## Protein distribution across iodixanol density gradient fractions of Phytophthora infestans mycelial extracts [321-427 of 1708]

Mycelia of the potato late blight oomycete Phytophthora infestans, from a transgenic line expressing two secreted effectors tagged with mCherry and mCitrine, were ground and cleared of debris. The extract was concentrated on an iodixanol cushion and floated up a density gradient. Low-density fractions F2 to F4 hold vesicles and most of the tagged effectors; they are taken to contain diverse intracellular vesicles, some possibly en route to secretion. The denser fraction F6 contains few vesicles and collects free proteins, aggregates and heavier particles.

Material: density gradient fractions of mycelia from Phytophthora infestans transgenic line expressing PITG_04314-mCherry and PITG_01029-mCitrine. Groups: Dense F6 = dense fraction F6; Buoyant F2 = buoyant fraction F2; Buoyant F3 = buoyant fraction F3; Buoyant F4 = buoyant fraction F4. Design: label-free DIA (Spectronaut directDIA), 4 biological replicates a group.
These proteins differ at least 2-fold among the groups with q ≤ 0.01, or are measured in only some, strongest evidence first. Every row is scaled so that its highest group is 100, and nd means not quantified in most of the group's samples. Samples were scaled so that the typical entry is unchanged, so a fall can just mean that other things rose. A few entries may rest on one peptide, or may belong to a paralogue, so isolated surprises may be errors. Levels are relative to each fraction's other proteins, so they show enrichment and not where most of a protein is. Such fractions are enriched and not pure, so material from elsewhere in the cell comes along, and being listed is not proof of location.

gene_name,protein_name,Dense F6,Buoyant F2,Buoyant F3,Buoyant F4
PITG_00127,"estradiol 17-beta-dehydrogenase, putative",8,48,82,100
PITG_16353,conserved hypothetical protein,6,100,85,77
PITG_11099,60S ribosomal protein L18-2,100,10,13,16
PITG_03832,"mitochondrial Rho GTPase, putative",9,45,73,100
PITG_02238,conserved hypothetical protein,100,8,10,17
PITG_09387,"aspartyl protease family A01A, putative",8,57,100,92
PITG_17087,conserved hypothetical protein,100,4,5,11
PITG_09726,phosphoribosylaminoimidazole carboxylase,100,15,10,12
PITG_07276,"exopolysaccharide phosphotransferase, putative",5,25,63,100
PITG_17384,conserved hypothetical protein,8,35,81,100
PITG_15705,"dihydrolipoamide succinyltransferase, putative",100,7,10,11
PITG_19168,conserved hypothetical protein,10,90,100,88
PITG_02887,ribosome biogenesis protein BMS1,100,11,12,19
PITG_03468,"endoplasmic oxidoreductin, putative",6,30,81,100
PITG_14175,conserved hypothetical protein,10,96,100,99
PITG_16078,conserved hypothetical protein,100,9,12,14
PITG_17674,"5'-3' exoribonuclease 1, putative",100,11,12,16
PITG_07277,"exopolysaccharide phosphotransferase, putative",3,34,73,100
PITG_00746,conserved hypothetical protein,4,100,74,46
PITG_11110,eukaryotic translation initiation factor 2 subunit 3,100,10,9,12
PITG_00302,phenylalanyl-tRNA synthetase beta chain,100,33,14,11
PITG_02053,40S ribosomal protein S8-2,100,9,11,13
PITG_12489,"protein arginine N-methyltransferase, putative",100,77,26,9
PITG_11425,transcriptional repressor TUP1-like protein,100,10,13,15
PITG_17593,conserved hypothetical protein,8,31,64,100
PITG_10887,40S ribosomal protein S11,100,6,9,9
PITG_10813,"endoplasmic reticulum metallopeptidase, putative",5,38,65,100
PITG_05429,conserved hypothetical protein,5,100,39,22
PITG_15723,"60S ribosomal protein L14, putative",100,9,14,14
PITG_12517,CAAX prenyl protease 1,6,47,70,100
PITG_20205,"integrator complex subunit 3, putative",100,7,12,14
PITG_08601,conserved hypothetical protein,100,17,7,7
PITG_09005,conserved hypothetical protein,100,19,13,11
PITG_01920,"ubiquitin-specific protease, putative",100,5,6,19
PITG_15837,"chromodomain protein, putative",100,8,10,14
PITG_13687,"pre-mRNA-splicing factor ATP-dependent RNA helicase, putative",100,6,11,24
PITG_05579,"catalase-peroxidase, putative",5,51,73,100
PITG_08676,"26S proteasome non-ATPase regulatory subunit 14, putative",100,16,11,10
PITG_02684,"peptidyl-tRNA hydrolase, putative",9,50,78,100
PITG_03401,"chromodomain-helicase-DNA-binding protein, putative",100,5,8,12
PITG_16113,conserved hypothetical protein,100,11,11,14
PITG_11198,nucleolar GTP-binding protein 1,100,13,16,22
PITG_12122,"proteasome subunit alpha type-5, putative",100,32,17,10
PITG_06852,ATP-binding Cassette (ABC) Superfamily,7,43,67,100
PITG_13404,DNA-directed RNA polymerase II 135 kDa polypeptide,100,9,11,14
PITG_08338,"nucleolar protein 6, putative",100,9,12,18
PITG_11964,conserved hypothetical protein,100,6,8,12
PITG_12947,"40S ribosomal protein S23, putative",100,12,14,17
PITG_04487,conserved hypothetical protein,100,12,15,19
PITG_09042,"DEAD/DEAH box RNA helicase, putative",100,5,8,10
PITG_03342,sorting and assembly machinery component 50,8,50,72,100
PITG_11592,"serine protease family S15, putative",11,43,78,100
PITG_18728,conserved hypothetical protein,10,50,78,100
PITG_06657,thioredoxin-like protein,9,41,74,100
PITG_06896,proline iminopeptidase,7,75,100,71
PITG_05992,"tetrapyrrole (Corrin/Porphyrin) Methylase, putative",6,59,69,100
PITG_03235,60S ribosomal protein L35a-4,100,6,8,8
PITG_02305,conserved hypothetical protein,8,41,77,100
PITG_00527,luminal-binding protein 3 precursor,9,46,92,100
PITG_21827,"Rab11 family GTPase, putative",5,100,62,38
PITG_01389,"proteasome subunit beta type-5, putative",100,26,15,8
PITG_19877,"guanylate-binding protein, putative",7,100,59,34
PITG_00172,"proteasome subunit alpha, putative",100,34,18,10
PITG_01508,conserved hypothetical protein,100,13,16,20
PITG_00841,conserved hypothetical protein,7,51,100,87
PITG_01791,"protein disulfide-isomerase, putative",10,48,85,100
PITG_17273,conserved hypothetical protein,100,9,14,25
PITG_02920,conserved hypothetical protein,9,58,95,100
PITG_08366,parafibromin-like protein,100,9,12,15
PITG_20831,conserved hypothetical protein,100,9,15,28
PITG_03650,conserved hypothetical protein,100,5,7,9
PITG_19183,conserved hypothetical protein,100,10,16,19
PITG_07626,conserved hypothetical protein,100,11,13,17
PITG_10951,"succinate dehydrogenase iron-sulfur protein, mitochondrial precursor",13,73,100,84
PITG_05583,"glutathione S-transferase, putative",10,47,90,100
PITG_20688,mRNA turnover protein 4,100,12,11,13
PITG_00681,"Rab1 family GTPase, putative",7,100,85,66
PITG_00380,"sphingosine-1-phosphate lyase, putative",8,44,77,100
PITG_12165,"DEAD/DEAH box RNA helicase, putative",100,11,15,24
PITG_16940,"tRNA guanosine-2'-O-methyltransferase, putative",100,17,11,14
PITG_10926,"fatty acid synthase subunit alpha, putative",100,10,7,12
PITG_00295,conserved hypothetical protein,100,11,13,16
PITG_13918,N-terminal acetyltransferase A complex subunit nat1-like protein,100,9,10,11
PITG_18053,dolichyl-diphosphooligosaccharide-protein glycosyltransferase subunit,10,36,78,100
PITG_03148,"Rab7 family GTPase, putative",9,100,80,56
PITG_11603,peptidyl-prolyl cis-trans isomerase CYP19-4 precursor,9,44,77,100
PITG_04824,conserved hypothetical protein,9,47,92,100
PITG_05561,conserved hypothetical protein,8,83,100,79
PITG_04710,conserved hypothetical protein,100,15,11,10
PITG_01945,conserved hypothetical protein,9,81,100,88
PITG_00967,conserved hypothetical protein,100,27,13,9
PITG_09939,conserved hypothetical protein,100,13,7,4
PITG_12486,conserved hypothetical protein,100,16,9,7
PITG_06119,conserved hypothetical protein,100,10,14,13
PITG_07956,conserved hypothetical protein,100,4,4,10
PITG_09431,40S ribosomal protein S19-3,100,14,17,14
PITG_02555,conserved hypothetical protein,9,82,92,100
PITG_16067,conserved hypothetical protein,11,40,67,100
PITG_08131,oxidoreductase htatip2-like protein,10,62,76,100
PITG_13128,7-dehydrocholesterol reductase,7,50,79,100
PITG_18233,conserved hypothetical protein,4,45,73,100
PITG_06408,conserved hypothetical protein,5,100,74,58
PITG_12663,conserved hypothetical protein,7,49,77,100
PITG_07860,"NADH ubiquinone oxidoreductase subunit, putative",11,84,100,90
PITG_12960,conserved hypothetical protein,100,10,14,19
PITG_00257,conserved hypothetical protein,100,13,17,24
PITG_03694,"disulfide-isomerase, putative",9,41,89,100